## Positive-mode lipid species in mouse cerebrum and spinal cord with adult-onset sulfatide deficiency, with or without Trem2 knockout

Sulfatides are myelin glycolipids made when cerebroside sulfotransferase (CST) sulfates galactosylceramide in oligodendrocytes. Mice carrying a floxed CST gene were crossed to an oligodendrocyte-specific inducible Cre (Plp1-CreERT) to delete CST in adulthood, and some were also made to lack Trem2, a microglial receptor that drives microglial responses to lipids and damage. Cerebrum and spinal cord were analysed by shotgun lipidomics in positive ion mode, which detects phosphatidylcholines, sphingomyelins, hexosylceramides and lysophospholipids.

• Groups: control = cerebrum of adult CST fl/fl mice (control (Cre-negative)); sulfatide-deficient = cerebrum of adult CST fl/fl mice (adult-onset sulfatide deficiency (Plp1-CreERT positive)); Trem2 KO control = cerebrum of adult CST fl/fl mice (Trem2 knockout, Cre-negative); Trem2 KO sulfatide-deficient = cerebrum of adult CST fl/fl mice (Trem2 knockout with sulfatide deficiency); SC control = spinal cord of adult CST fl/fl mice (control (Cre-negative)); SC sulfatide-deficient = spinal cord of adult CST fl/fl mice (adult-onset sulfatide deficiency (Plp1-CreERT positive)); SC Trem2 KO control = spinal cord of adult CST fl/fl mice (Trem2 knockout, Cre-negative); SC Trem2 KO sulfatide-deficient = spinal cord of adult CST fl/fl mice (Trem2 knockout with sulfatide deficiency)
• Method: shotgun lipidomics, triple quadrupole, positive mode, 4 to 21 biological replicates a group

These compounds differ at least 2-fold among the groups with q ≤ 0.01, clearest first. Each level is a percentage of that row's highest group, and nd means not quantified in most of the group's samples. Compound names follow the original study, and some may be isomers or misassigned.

name	control	sulfatide-deficient	Trem2 KO control	Trem2 KO sulfatide-deficient	SC control	SC sulfatide-deficient	SC Trem2 KO control	SC Trem2 KO sulfatide-deficient
SM 18:1;O2/24:0	4	3	4	4	100	88	76	95
SM 18:1;O2/22:0	6	6	6	5	99	100	93	96
HexCer 18:1;O2/20:0	10	8	8	6	100	82	75	82
SM 18:1;O2/24:1	9	7	9	7	100	94	97	100
HexCer 18:1;O2/22:0	12	8	10	7	100	82	87	87
HexCer 18:1;O2/24:0	10	7	11	7	100	82	84	87
PC 18:0/20:1 or PC P-18:1/22:6	14	10	13	7	96	68	100	69
SM 18:1;O2/23:0	11	13	9	13	83	98	90	100
LPE 20:1	21	11	19	12	100	83	88	86
HexCer 18:1;O2/24:1	19	13	21	11	100	80	92	91
HexCer 18:1;O2/21:0;O	26	16	21	12	100	87	98	85
HexCer 18:1;O2/22:1	22	14	24	12	100	75	91	87
LPE P-18:1	13	15	19	15	84	95	99	100
SM 18:1;O2/16:0	19	20	14	17	85	100	72	69
PC 18:0/20:2 or PC P-18:2/22:6	27	15	27	16	100	67	100	71
HexCer 18:1;O2/24:0;O	23	16	21	16	100	80	96	89
HexCer 18:1;O2/24:2	27	16	32	17	100	79	81	88
LPE 18:1	25	17	26	19	100	98	88	90
HexCer 18:1;O2/23:0 or HexCer 18:1;O2/22:1;O	30	20	28	18	99	92	91	100
HexCer 18:1;O2/22:2;O	39	23	35	20	100	84	84	89
PC O-18:0/18:1 or PC P-18:0/18:0	27	25	20	22	99	91	100	87
HexCer 18:1;O2/22:0;O	33	21	29	21	99	80	100	88
HexCer 18:1;O2/18:0;O	30	25	27	23	91	100	92	84
HexCer 18:1;O2/24:1;O or HexCer 18:1;O2/25:0	43	24	42	28	100	77	99	89
HexCer 18:1;O2/25:1 or HexCer 18:1;O2/24:2;O	42	26	46	25	100	84	94	94
SM 18:1;O2/20:0	30	32	26	33	100	100	88	87
HexCer 18:1;O2/23:0;O	39	27	36	27	100	88	98	95
HexCer 18:1;O2/20:0;O	44	29	38	27	97	82	100	84
LPE P-16:0	20	27	27	27	56	85	83	100
PC P-18:0/20:0 or PC P-16:0/22:0	33	24	32	29	100	78	97	83
PC O-34:1 or PC O-34:2	44	45	40	36	98	97	100	93
PC 18:2/18:2 or PC 16:0/20:4	93	100	83	86	41	41	39	43
PC 18:2/20:2 or PC 18:0/20:4	100	98	84	80	44	43	41	40
LPC 18:1	40	42	50	49	100	90	89	94
PC 16:0_16:0	100	99	84	100	47	50	51	44
PC P-14:0/16:0	99	95	100	92	44	47	47	42
PC 18:0/18:2 or PC 18:1/18:1	57	49	53	46	100	84	97	85
PC 18:0/18:1	60	48	60	44	100	87	96	80
LPE 16:0	44	52	50	54	84	89	94	100
SM 18:1;O2/18:1	92	100	91	61	44	44	42	35
PC 16:0/18:0	100	87	84	84	51	52	55	49
LPE 22:6	88	89	80	100	48	57	45	48
LPE 20:3	56	44	44	44	89	100	78	89
LPE 22:4	59	48	52	46	100	80	84	71

Sphingomyelins and hexosylceramides, both enriched in myelin, are far more abundant in spinal cord than in cerebrum, in keeping with spinal cord's higher white-matter content. Some saturated phosphatidylcholines, such as PC 16:0/18:0, run about twice as high in cerebrum.